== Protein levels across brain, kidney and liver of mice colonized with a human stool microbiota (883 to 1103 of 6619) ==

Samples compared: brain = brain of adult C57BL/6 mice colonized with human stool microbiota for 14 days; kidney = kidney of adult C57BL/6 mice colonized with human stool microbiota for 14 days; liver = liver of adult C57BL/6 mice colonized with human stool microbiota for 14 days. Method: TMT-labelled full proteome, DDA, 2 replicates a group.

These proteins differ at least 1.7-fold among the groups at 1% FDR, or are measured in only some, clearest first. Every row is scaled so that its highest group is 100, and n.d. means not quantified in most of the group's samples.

{"gene": "Slco1a6", "protein_name": "Solute carrier organic anion transporter family member 1A6", "brain": 17, "kidney": 100, "liver": 26}
{"gene": "Ap3b2", "protein_name": "AP-3 complex subunit beta-2", "brain": 100, "kidney": 17, "liver": 17}
{"gene": "Cyp2j11", "protein_name": "Cytochrome P450, family 2, subfamily j, polypeptide 11", "brain": 17, "kidney": 100, "liver": 19}
{"gene": "Syt17", "protein_name": "Synaptotagmin-17", "brain": 100, "kidney": 15, "liver": 16}
{"gene": "Pcyox1l", "protein_name": "Prenylcysteine oxidase 1-like", "brain": 100, "kidney": 31, "liver": 17}
{"gene": "Cubn", "protein_name": "Cubilin", "brain": 17, "kidney": 100, "liver": 18}
{"gene": "Slc9a3", "protein_name": "Sodium/hydrogen exchanger 3", "brain": 17, "kidney": 100, "liver": 19}
{"gene": "Adcy5", "protein_name": "Adenylate cyclase type 5", "brain": 100, "kidney": 22, "liver": 16}
{"gene": "Slc9a7", "protein_name": "Sodium/hydrogen exchanger 7", "brain": 100, "kidney": 19, "liver": 17}
{"gene": "Shmt2", "protein_name": "Serine hydroxymethyltransferase, mitochondrial", "brain": 17, "kidney": 100, "liver": 85}
{"gene": "Ptpn5", "protein_name": "Tyrosine-protein phosphatase non-receptor type 5", "brain": 100, "kidney": 17, "liver": 21}
{"gene": "S100a11", "protein_name": "Protein S100-A11", "brain": 17, "kidney": 100, "liver": 24}
{"gene": "Samd9l", "protein_name": "Sterile alpha motif domain-containing protein 9-like", "brain": 17, "kidney": 100, "liver": 29}
{"gene": "Fkbp11", "protein_name": "Peptidyl-prolyl cis-trans isomerase FKBP11", "brain": 15, "kidney": 24, "liver": 100}
{"gene": "Gls", "protein_name": "Glutaminase kidney isoform, mitochondrial", "brain": 100, "kidney": 48, "liver": 17}
{"gene": "Gch1", "protein_name": "GTP cyclohydrolase 1", "brain": 17, "kidney": 16, "liver": 100}
{"gene": "Psd3", "protein_name": "PH and SEC7 domain-containing protein 3", "brain": 100, "kidney": 17, "liver": 23}
{"gene": "Chia", "protein_name": "Acidic mammalian chitinase", "brain": 18, "kidney": 100, "liver": 60}
{"gene": "Dpysl3", "protein_name": "Dihydropyrimidinase-related protein 3", "brain": 100, "kidney": 18, "liver": 17}
{"gene": "Gnb2", "protein_name": "Guanine nucleotide-binding protein G(I)/G(S)/G(T) subunit beta-2", "brain": 100, "kidney": 37, "liver": 18}
{"gene": "Rhob", "protein_name": "Rho-related GTP-binding protein RhoB", "brain": 100, "kidney": 16, "liver": 21}
{"gene": "Slc6a12", "protein_name": "Sodium- and chloride-dependent betaine transporter", "brain": 17, "kidney": 28, "liver": 100}
{"gene": "Fmo1", "protein_name": "Flavin-containing monooxygenase 1", "brain": 18, "kidney": 100, "liver": 86}
{"gene": "B2m", "protein_name": "Beta-2-microglobulin", "brain": 15, "kidney": 48, "liver": 100}
{"gene": "Nat14", "protein_name": "Probable N-acetyltransferase 14", "brain": 100, "kidney": 17, "liver": 17}
{"gene": "Aldh4a1", "protein_name": "Delta-1-pyrroline-5-carboxylate dehydrogenase, mitochondrial", "brain": 17, "kidney": 100, "liver": 90}
{"gene": "Gcdh", "protein_name": "Glutaryl-CoA dehydrogenase, mitochondrial", "brain": 17, "kidney": 67, "liver": 100}
{"gene": "Vstm2a", "protein_name": "V-set and transmembrane domain-containing protein 2A", "brain": 100, "kidney": 12, "liver": 18}
{"gene": "Acat3", "protein_name": "Acetyl-Coenzyme A acetyltransferase 3", "brain": 16, "kidney": 26, "liver": 100}
{"gene": "Slc22a19", "protein_name": "Solute carrier family 22 member 19", "brain": 18, "kidney": 100, "liver": 22}
{"gene": "Ctrb1", "protein_name": "Chymotrypsinogen B", "brain": 8, "kidney": 8, "liver": 100}
{"gene": "Cnr1", "protein_name": "Cannabinoid receptor 1", "brain": 100, "kidney": 17, "liver": 23}
{"gene": "Kctd16", "protein_name": "BTB/POZ domain-containing protein KCTD16", "brain": 100, "kidney": 18, "liver": 23}
{"gene": "Ggcx", "protein_name": "Vitamin K-dependent gamma-carboxylase", "brain": 21, "kidney": 14, "liver": 100}
{"gene": "Iqgap2", "protein_name": "Ras GTPase-activating-like protein IQGAP2", "brain": 17, "kidney": 31, "liver": 100}
{"gene": "Aak1", "protein_name": "AP2-associated protein kinase 1", "brain": 100, "kidney": 19, "liver": 16}
{"gene": "Atp6v0a1", "protein_name": "V-type proton ATPase 116 kDa subunit a 1", "brain": 100, "kidney": 18, "liver": 16}
{"gene": "Atp6v1g3", "protein_name": "V-type proton ATPase subunit G 3", "brain": 18, "kidney": 100, "liver": 20}
{"gene": "Gltp", "protein_name": "Glycolipid transfer protein", "brain": 100, "kidney": 32, "liver": 16}
{"gene": "Omg", "protein_name": "Oligodendrocyte-myelin glycoprotein", "brain": 100, "kidney": 18, "liver": 24}
{"gene": "Man2a1", "protein_name": "Alpha-mannosidase 2", "brain": 17, "kidney": 52, "liver": 100}
{"gene": "Cyp4a14", "protein_name": "Cytochrome P450 4A14", "brain": 10, "kidney": 17, "liver": 100}
{"gene": "Acvr1c", "protein_name": "Activin receptor type-1C", "brain": 100, "kidney": 18, "liver": 19}
{"gene": "Cpne4", "protein_name": "Copine-4", "brain": 100, "kidney": 18, "liver": 17}
{"gene": "Sult1b1", "protein_name": "Sulfotransferase 1B1", "brain": 17, "kidney": 24, "liver": 100}
{"gene": "Iigp1", "protein_name": "Interferon-inducible GTPase 1", "brain": 17, "kidney": 24, "liver": 100}
{"gene": "St8sia3", "protein_name": "Alpha-N-acetylneuraminate alpha-2,8-sialyltransferase ST8SIA3", "brain": 100, "kidney": 17, "liver": 23}
{"gene": "Tmod2", "protein_name": "Tropomodulin-2", "brain": 100, "kidney": 20, "liver": 16}
{"gene": "Tymp", "protein_name": "Thymidine phosphorylase", "brain": 17, "kidney": 17, "liver": 100}
{"gene": "Hsd3b3", "protein_name": "3 beta-hydroxysteroid dehydrogenase/Delta 5-->4-isomerase type 3", "brain": 18, "kidney": 47, "liver": 100}
{"gene": "Ptgds", "protein_name": "Prostaglandin-H2 D-isomerase", "brain": 100, "kidney": 27, "liver": 14}
{"gene": "Lamc1", "protein_name": "Laminin subunit gamma-1", "brain": 31, "kidney": 100, "liver": 18}
{"gene": "Ca5b", "protein_name": "Carbonic anhydrase 5B, mitochondrial", "brain": 18, "kidney": 100, "liver": 27}
{"gene": "Dhtkd1", "protein_name": "2-oxoadipate dehydrogenase complex component E1", "brain": 18, "kidney": 85, "liver": 100}
{"gene": "Egfr", "protein_name": "Epidermal growth factor receptor", "brain": 18, "kidney": 25, "liver": 100}
{"gene": "Haus5", "protein_name": "HAUS augmin-like complex subunit 5", "brain": 14, "kidney": 25, "liver": 100}
{"gene": "Pclo", "protein_name": "Protein piccolo", "brain": 100, "kidney": 17, "liver": 18}
{"gene": "Epb41l1", "protein_name": "Band 4.1-like protein 1", "brain": 100, "kidney": 33, "liver": 17}
{"gene": "Slc25a10", "protein_name": "Mitochondrial dicarboxylate carrier", "brain": 18, "kidney": 100, "liver": 52}
{"gene": "Cyp4f13", "protein_name": "Cytochrome P450 CYP4F13", "brain": 17, "kidney": 34, "liver": 100}
{"gene": "Nqo2", "protein_name": "Ribosyldihydronicotinamide dehydrogenase [quinone]", "brain": 18, "kidney": 25, "liver": 100}
{"gene": "Entpd2", "protein_name": "Ectonucleoside triphosphate diphosphohydrolase 2", "brain": 100, "kidney": 36, "liver": 14}
{"gene": "Jph3", "protein_name": "Junctophilin-3", "brain": 100, "kidney": 14, "liver": 17}
{"gene": "Dclk1", "protein_name": "Serine/threonine-protein kinase DCLK1", "brain": 100, "kidney": 16, "liver": 17}
{"gene": "Lzts1", "protein_name": "Leucine zipper putative tumor suppressor 1", "brain": 100, "kidney": 20, "liver": 17}
{"gene": "Cck", "protein_name": "Cholecystokinin", "brain": 100, "kidney": 20, "liver": 18}
{"gene": "Ndrg1", "protein_name": "Protein NDRG1", "brain": 26, "kidney": 100, "liver": 18}
{"gene": "Decr1", "protein_name": "2,4-dienoyl-CoA reductase [(3E)-enoyl-CoA-producing], mitochondrial", "brain": 18, "kidney": 100, "liver": 94}
{"gene": "Itpka", "protein_name": "Inositol-trisphosphate 3-kinase A", "brain": 100, "kidney": 18, "liver": 22}
{"gene": "Camk2n2", "protein_name": "Calcium/calmodulin-dependent protein kinase II inhibitor 2", "brain": 100, "kidney": 17, "liver": 18}
{"gene": "Ankrd34a", "protein_name": "Ankyrin repeat domain 34A", "brain": 100, "kidney": 18, "liver": 20}
{"gene": "Slc28a1", "protein_name": "Sodium/nucleoside cotransporter 1", "brain": 17, "kidney": 100, "liver": 37}
{"gene": "Slco1a1", "protein_name": "Solute carrier organic anion transporter family member 1A1", "brain": 15, "kidney": 85, "liver": 100}
{"gene": "Tpk1", "protein_name": "Thiamine pyrophosphokinase 1", "brain": 16, "kidney": 100, "liver": 40}
{"gene": "Ankrd24", "protein_name": "Ankyrin repeat domain-containing protein 24", "brain": 100, "kidney": 18, "liver": 19}
{"gene": "Ido2", "protein_name": "Indoleamine 2,3-dioxygenase 2", "brain": 18, "kidney": 21, "liver": 100}
{"gene": "Csad", "protein_name": "Cysteine sulfinic acid decarboxylase", "brain": 18, "kidney": 100, "liver": 64}
{"gene": "Sgsm1", "protein_name": "Small G protein signaling modulator 1", "brain": 100, "kidney": 17, "liver": 18}
{"gene": "Evi2a", "protein_name": "Protein EVI2A", "brain": 100, "kidney": 18, "liver": 30}
{"gene": "B3galnt2", "protein_name": "UDP-GalNAc:beta-1,3-N-acetylgalactosaminyltransferase 2", "brain": 18, "kidney": 82, "liver": 100}
{"gene": "Gstm3", "protein_name": "Glutathione S-transferase Mu 3", "brain": 18, "kidney": 23, "liver": 100}
{"gene": "Pfkm", "protein_name": "ATP-dependent 6-phosphofructokinase, muscle type", "brain": 100, "kidney": 21, "liver": 18}
{"gene": "Cap2", "protein_name": "Adenylyl cyclase-associated protein 2", "brain": 100, "kidney": 18, "liver": 19}
{"gene": "Fdft1", "protein_name": "Squalene synthase", "brain": 21, "kidney": 18, "liver": 100}
{"gene": "Tmem38b", "protein_name": "Trimeric intracellular cation channel type B", "brain": 18, "kidney": 49, "liver": 100}
{"gene": "Csdc2", "protein_name": "Cold shock domain-containing protein C2", "brain": 100, "kidney": 16, "liver": 22}
{"gene": "Napg", "protein_name": "Gamma-soluble NSF attachment protein", "brain": 100, "kidney": 20, "liver": 17}
{"gene": "Cbs", "protein_name": "Cystathionine beta-synthase", "brain": 16, "kidney": 40, "liver": 100}
{"gene": "Lpar1", "protein_name": "Lysophosphatidic acid receptor 1", "brain": 100, "kidney": 23, "liver": 14}
{"gene": "Ugt1a7", "protein_name": "UDP-glucuronosyltransferase 1A7", "brain": 18, "kidney": 94, "liver": 100}
{"gene": "P01631", "protein_name": "Ig kappa chain V-II region 26-10", "brain": 18, "kidney": 97, "liver": 100}
{"gene": "Ogdhl", "protein_name": "oxoglutarate dehydrogenase (succinyl-transferring)", "brain": 100, "kidney": 17, "liver": 21}
{"gene": "Elovl2", "protein_name": "Very long chain fatty acid elongase 2", "brain": 16, "kidney": 18, "liver": 100}
{"gene": "2200002D01Rik", "protein_name": "RIKEN cDNA 2200002D01 gene", "brain": 18, "kidney": 55, "liver": 100}
{"gene": "Rbpms2", "protein_name": "RNA-binding protein with multiple splicing 2", "brain": 18, "kidney": 85, "liver": 100}
{"gene": "Acox2", "protein_name": "Peroxisomal acyl-coenzyme A oxidase 2", "brain": 18, "kidney": 100, "liver": 91}
{"gene": "Adam22", "protein_name": "Disintegrin and metalloproteinase domain-containing protein 22", "brain": 100, "kidney": 17, "liver": 21}
{"gene": "Usp2", "protein_name": "Ubiquitin carboxyl-terminal hydrolase 2", "brain": 18, "kidney": 100, "liver": 23}
{"gene": "Vangl2", "protein_name": "Vang-like protein 2", "brain": 100, "kidney": 27, "liver": 18}
{"gene": "Pafah2", "protein_name": "Platelet-activating factor acetylhydrolase 2, cytoplasmic", "brain": 18, "kidney": 100, "liver": 98}
{"gene": "Reep2", "protein_name": "Receptor expression-enhancing protein 2", "brain": 100, "kidney": 17, "liver": 26}
{"gene": "Cd302", "protein_name": "CD302 antigen", "brain": 18, "kidney": 26, "liver": 100}
{"gene": "Gabrg1", "protein_name": "Gamma-aminobutyric acid receptor subunit gamma-1", "brain": 100, "kidney": 17, "liver": 20}
{"gene": "Aox1", "protein_name": "Aldehyde oxidase 1", "brain": 21, "kidney": 18, "liver": 100}
{"gene": "Nrxn1", "protein_name": "Neurexin-1", "brain": 100, "kidney": 18, "liver": 22}
{"gene": "Myo7b", "protein_name": "Unconventional myosin-VIIb", "brain": 18, "kidney": 100, "liver": 21}
{"gene": "Btbd17", "protein_name": "BTB/POZ domain-containing protein 17", "brain": 100, "kidney": 14, "liver": 15}
{"gene": "Dpp10", "protein_name": "Inactive dipeptidyl peptidase 10", "brain": 100, "kidney": 17, "liver": 19}
{"gene": "Slc3a2", "protein_name": "Amino acid transporter heavy chain SLC3A2", "brain": 100, "kidney": 56, "liver": 16}
{"gene": "Dlg2", "protein_name": "Disks large homolog 2", "brain": 100, "kidney": 18, "liver": 18}
{"gene": "Slc37a4", "protein_name": "Solute carrier family 37 (glucose-6-phosphate transporter), member 4", "brain": 18, "kidney": 100, "liver": 92}
{"gene": "L1cam", "protein_name": "Neural cell adhesion molecule L1", "brain": 100, "kidney": 21, "liver": 16}
{"gene": "Slc6a7", "protein_name": "Sodium-dependent proline transporter", "brain": 100, "kidney": 16, "liver": 18}
{"gene": "Ppa1", "protein_name": "Inorganic pyrophosphatase", "brain": 27, "kidney": 18, "liver": 100}
{"gene": "Fggy", "protein_name": "FGGY carbohydrate kinase domain-containing protein", "brain": 18, "kidney": 60, "liver": 100}
{"gene": "Add1", "protein_name": "Alpha-adducin", "brain": 100, "kidney": 32, "liver": 18}
{"gene": "Rims3", "protein_name": "Regulating synaptic membrane exocytosis protein 3", "brain": 100, "kidney": 20, "liver": 17}
{"gene": "Clic1", "protein_name": "Chloride intracellular channel protein 1", "brain": 18, "kidney": 100, "liver": 22}
{"gene": "Slc16a10", "protein_name": "Monocarboxylate transporter 10", "brain": 18, "kidney": 100, "liver": 80}
{"gene": "Acbd5", "protein_name": "Acyl-CoA-binding domain-containing protein 5", "brain": 18, "kidney": 34, "liver": 100}
{"gene": "Mlip", "protein_name": "Muscular LMNA-interacting protein", "brain": 100, "kidney": 18, "liver": 23}
{"gene": "Gnal", "protein_name": "Guanine nucleotide-binding protein G(olf) subunit alpha", "brain": 100, "kidney": 18, "liver": 21}
{"gene": "Sec16b", "protein_name": "Protein transport protein Sec16B", "brain": 22, "kidney": 18, "liver": 100}
{"gene": "Dlg4", "protein_name": "Disks large homolog 4", "brain": 100, "kidney": 18, "liver": 21}
{"gene": "Upk2", "protein_name": "Uroplakin-2", "brain": 18, "kidney": 100, "liver": 19}
{"gene": "Bicc1", "protein_name": "Protein bicaudal C homolog 1", "brain": 18, "kidney": 100, "liver": 22}
{"gene": "Adgra1", "protein_name": "Adhesion G protein-coupled receptor A1", "brain": 100, "kidney": 18, "liver": 35}
{"gene": "Tmem176a", "protein_name": "Transmembrane protein 176A", "brain": 16, "kidney": 100, "liver": 35}
{"gene": "Anln", "protein_name": "Anillin", "brain": 100, "kidney": 17, "liver": 18}
{"gene": "Ift80", "protein_name": "Intraflagellar transport protein 80 homolog", "brain": 18, "kidney": 65, "liver": 100}
{"gene": "Rdh16f2", "protein_name": "Cis-retinol/3alpha hydroxysterol short-chain dehydrogenase-like protein", "brain": 18, "kidney": 37, "liver": 100}
{"gene": "Ugdh", "protein_name": "UDP-glucose 6-dehydrogenase", "brain": 18, "kidney": 48, "liver": 100}
{"gene": "Gk", "protein_name": "Glycerol kinase", "brain": 19, "kidney": 100, "liver": 27}
{"gene": "Tgm2", "protein_name": "Protein-glutamine gamma-glutamyltransferase 2", "brain": 19, "kidney": 100, "liver": 84}
{"gene": "Cyp3a11", "protein_name": "Cytochrome P450 3A11", "brain": 14, "kidney": 13, "liver": 100}
{"gene": "Fkbp1b", "protein_name": "Peptidyl-prolyl cis-trans isomerase FKBP1B", "brain": 100, "kidney": 19, "liver": 26}
{"gene": "Dera", "protein_name": "Deoxyribose-phosphate aldolase", "brain": 18, "kidney": 57, "liver": 100}
{"gene": "Pgrmc1", "protein_name": "Membrane-associated progesterone receptor component 1", "brain": 25, "kidney": 19, "liver": 100}
{"gene": "Crym", "protein_name": "Ketimine reductase mu-crystallin", "brain": 100, "kidney": 24, "liver": 18}
{"gene": "Mfsd4a", "protein_name": "Major facilitator superfamily domain-containing protein 4A", "brain": 100, "kidney": 43, "liver": 19}
{"gene": "Ptdss2", "protein_name": "Phosphatidylserine synthase 2", "brain": 77, "kidney": 100, "liver": 19}
{"gene": "Mettl7a2", "protein_name": "Methyltransferase-like 7A2", "brain": 19, "kidney": 100, "liver": 36}
{"gene": "Cyp2b10", "protein_name": "Cytochrome P450 2B10", "brain": 16, "kidney": 17, "liver": 100}
{"gene": "Serpinc1", "protein_name": "Antithrombin-III", "brain": 19, "kidney": 90, "liver": 100}
{"gene": "Tacstd2", "protein_name": "Tumor-associated calcium signal transducer 2", "brain": 19, "kidney": 100, "liver": 35}
{"gene": "Rtn3", "protein_name": "Reticulon-3", "brain": 100, "kidney": 23, "liver": 18}
{"gene": "Tm7sf2", "protein_name": "Delta(14)-sterol reductase TM7SF2", "brain": 16, "kidney": 17, "liver": 100}
{"gene": "Gstk1", "protein_name": "Glutathione S-transferase kappa 1", "brain": 18, "kidney": 58, "liver": 100}
{"gene": "Slc25a18", "protein_name": "Mitochondrial glutamate carrier 2", "brain": 100, "kidney": 19, "liver": 22}
{"gene": "Cpe", "protein_name": "Carboxypeptidase E", "brain": 100, "kidney": 19, "liver": 22}
{"gene": "Dcxr", "protein_name": "L-xylulose reductase", "brain": 19, "kidney": 82, "liver": 100}
{"gene": "Trpv4", "protein_name": "Transient receptor potential cation channel subfamily V member 4", "brain": 19, "kidney": 100, "liver": 21}
{"gene": "Agmo", "protein_name": "Alkylglycerol monooxygenase", "brain": 14, "kidney": 17, "liver": 100}
{"gene": "Wipf3", "protein_name": "WAS/WASL-interacting protein family member 3", "brain": 100, "kidney": 19, "liver": 25}
{"gene": "Ttc39c", "protein_name": "Tetratricopeptide repeat protein 39C", "brain": 19, "kidney": 19, "liver": 100}
{"gene": "Synj1", "protein_name": "Synaptojanin-1", "brain": 100, "kidney": 19, "liver": 22}
{"gene": "Vill", "protein_name": "Villin-like protein", "brain": 19, "kidney": 100, "liver": 25}
{"gene": "Erich4", "protein_name": "Glutamate-rich protein 4", "brain": 19, "kidney": 100, "liver": 21}
{"gene": "Septin7", "protein_name": "Septin-7", "brain": 100, "kidney": 20, "liver": 19}
{"gene": "Arhgap44", "protein_name": "Rho GTPase-activating protein 44", "brain": 100, "kidney": 19, "liver": 20}
{"gene": "Col6a3", "protein_name": "Collagen, type VI, alpha 3", "brain": 19, "kidney": 100, "liver": 52}
{"gene": "Syt5", "protein_name": "Synaptotagmin-5", "brain": 100, "kidney": 17, "liver": 23}
{"gene": "Mettl26", "protein_name": "Methyltransferase-like 26", "brain": 18, "kidney": 92, "liver": 100}
{"gene": "Oat", "protein_name": "Ornithine aminotransferase, mitochondrial", "brain": 14, "kidney": 22, "liver": 100}
{"gene": "Onecut1", "protein_name": "Hepatocyte nuclear factor 6", "brain": 18, "kidney": 21, "liver": 100}
{"gene": "Btbd8", "protein_name": "BTB/POZ domain-containing protein 8", "brain": 100, "kidney": 18, "liver": 20}
{"gene": "Svop", "protein_name": "Synaptic vesicle 2-related protein", "brain": 100, "kidney": 19, "liver": 21}
{"gene": "Grid2", "protein_name": "Glutamate receptor ionotropic, delta-2", "brain": 100, "kidney": 19, "liver": 24}
{"gene": "Ppp1r3g", "protein_name": "Protein phosphatase 1 regulatory subunit 3G", "brain": 100, "kidney": 19, "liver": 30}
{"gene": "Usp11", "protein_name": "Ubiquitin carboxyl-terminal hydrolase 11", "brain": 100, "kidney": 19, "liver": 19}
{"gene": "Agxt2", "protein_name": "Alanine--glyoxylate aminotransferase 2, mitochondrial", "brain": 19, "kidney": 56, "liver": 100}
{"gene": "Slc23a2", "protein_name": "Solute carrier family 23 member 2", "brain": 100, "kidney": 20, "liver": 17}
{"gene": "Ivd", "protein_name": "Isovaleryl-CoA dehydrogenase, mitochondrial", "brain": 19, "kidney": 100, "liver": 58}
{"gene": "Rcan2", "protein_name": "Calcipressin-2", "brain": 100, "kidney": 16, "liver": 20}
{"gene": "Praf2", "protein_name": "PRA1 family protein 2", "brain": 100, "kidney": 24, "liver": 19}
{"gene": "Card19", "protein_name": "Caspase recruitment domain-containing protein 19", "brain": 19, "kidney": 100, "liver": 31}
{"gene": "Azgp1", "protein_name": "Zinc-alpha-2-glycoprotein", "brain": 19, "kidney": 68, "liver": 100}
{"gene": "Gm4756", "protein_name": "Predicted gene 4756", "brain": 17, "kidney": 23, "liver": 100}
{"gene": "Pex11g", "protein_name": "Peroxisomal membrane protein 11C", "brain": 17, "kidney": 69, "liver": 100}
{"gene": "Ifi47", "protein_name": "GTP-binding protein", "brain": 17, "kidney": 27, "liver": 100}
{"gene": "Akr7a2", "protein_name": "Aflatoxin B1 aldehyde reductase member 2", "brain": 19, "kidney": 100, "liver": 64}
{"gene": "Bcat2", "protein_name": "Branched-chain-amino-acid aminotransferase, mitochondrial", "brain": 19, "kidney": 100, "liver": 21}
{"gene": "Stbd1", "protein_name": "Starch-binding domain-containing protein 1", "brain": 20, "kidney": 19, "liver": 100}
{"gene": "Gria1", "protein_name": "Glutamate receptor 1", "brain": 100, "kidney": 21, "liver": 19}
{"gene": "Slco1c1", "protein_name": "Solute carrier organic anion transporter family member 1C1", "brain": 100, "kidney": 18, "liver": 22}
{"gene": "Mtarc2", "protein_name": "Mitochondrial amidoxime reducing component 2", "brain": 19, "kidney": 81, "liver": 100}
{"gene": "Slc22a26", "protein_name": "Solute carrier family 22 (organic cation transporter), member 26", "brain": 19, "kidney": 100, "liver": 32}
{"gene": "Mup4", "protein_name": "Major urinary protein 4", "brain": 18, "kidney": 28, "liver": 100}
{"gene": "Nnmt", "protein_name": "Nicotinamide N-methyltransferase", "brain": 14, "kidney": 24, "liver": 100}
{"gene": "Slc25a30", "protein_name": "Kidney mitochondrial carrier protein 1", "brain": 19, "kidney": 100, "liver": 43}
{"gene": "Rdh10", "protein_name": "Retinol dehydrogenase 10", "brain": 19, "kidney": 100, "liver": 59}
{"gene": "Stard10", "protein_name": "START domain-containing protein 10", "brain": 18, "kidney": 23, "liver": 100}
{"gene": "Cckar", "protein_name": "Cholecystokinin receptor type A", "brain": 19, "kidney": 100, "liver": 28}
{"gene": "Abcb4", "protein_name": "Phosphatidylcholine translocator ABCB4", "brain": 23, "kidney": 19, "liver": 100}
{"gene": "Mgam", "protein_name": "Maltase-glucoamylase", "brain": 19, "kidney": 100, "liver": 41}
{"gene": "Bpifa2", "protein_name": "BPI fold-containing family A member 2", "brain": 19, "kidney": 100, "liver": 43}
{"gene": "Abcc6", "protein_name": "ATP-binding cassette sub-family C member 6", "brain": 19, "kidney": 25, "liver": 100}
{"gene": "Gpr158", "protein_name": "Metabotropic glycine receptor", "brain": 100, "kidney": 17, "liver": 19}
{"gene": "Cacna1a", "protein_name": "Voltage-dependent P/Q-type calcium channel subunit alpha-1A", "brain": 100, "kidney": 18, "liver": 25}
{"gene": "Enoph1", "protein_name": "Enolase-phosphatase E1", "brain": 100, "kidney": 22, "liver": 19}
{"gene": "Neto1", "protein_name": "Neuropilin and tolloid-like protein 1", "brain": 100, "kidney": 19, "liver": 36}
{"gene": "Ero1b", "protein_name": "ERO1-like protein beta", "brain": 19, "kidney": 20, "liver": 100}
{"gene": "Dglucy", "protein_name": "D-glutamate cyclase, mitochondrial", "brain": 19, "kidney": 100, "liver": 40}
{"gene": "Hpgd", "protein_name": "15-hydroxyprostaglandin dehydrogenase [NAD(+)]", "brain": 16, "kidney": 20, "liver": 100}
{"gene": "Etfb", "protein_name": "Electron transfer flavoprotein subunit beta", "brain": 19, "kidney": 90, "liver": 100}
{"gene": "Nit2", "protein_name": "Omega-amidase NIT2", "brain": 19, "kidney": 77, "liver": 100}
{"gene": "Wasf3", "protein_name": "Actin-binding protein WASF3", "brain": 100, "kidney": 23, "liver": 19}
{"gene": "Lamb1", "protein_name": "Laminin subunit beta-1", "brain": 22, "kidney": 100, "liver": 19}
{"gene": "Pctp", "protein_name": "Phosphatidylcholine transfer protein", "brain": 17, "kidney": 46, "liver": 100}
{"gene": "Trim9", "protein_name": "E3 ubiquitin-protein ligase TRIM9", "brain": 100, "kidney": 18, "liver": 21}
{"gene": "Msra", "protein_name": "Mitochondrial peptide methionine sulfoxide reductase", "brain": 19, "kidney": 100, "liver": 91}
{"gene": "Aqp2", "protein_name": "Aquaporin-2", "brain": 19, "kidney": 100, "liver": 20}
{"gene": "Prkar1b", "protein_name": "cAMP-dependent protein kinase type I-beta regulatory subunit", "brain": 100, "kidney": 18, "liver": 18}
{"gene": "Slc7a7", "protein_name": "Y+L amino acid transporter 1", "brain": 18, "kidney": 100, "liver": 23}
{"gene": "Dgke", "protein_name": "Diacylglycerol kinase epsilon", "brain": 100, "kidney": 19, "liver": 20}
{"gene": "Clec2l", "protein_name": "C-type lectin domain family 2 member L", "brain": 100, "kidney": 19, "liver": 28}
{"gene": "Aldh9a1", "protein_name": "4-trimethylaminobutyraldehyde dehydrogenase", "brain": 19, "kidney": 100, "liver": 95}
{"gene": "Adgre1", "protein_name": "Adhesion G protein-coupled receptor E1", "brain": 100, "kidney": 19, "liver": 45}
{"gene": "Podxl", "protein_name": "Podocalyxin", "brain": 30, "kidney": 100, "liver": 17}
{"gene": "Sh3bgrl3", "protein_name": "SH3 domain-binding glutamic acid-rich-like protein 3", "brain": 100, "kidney": 42, "liver": 19}
{"gene": "Phyh", "protein_name": "Phytanoyl-CoA dioxygenase, peroxisomal", "brain": 19, "kidney": 61, "liver": 100}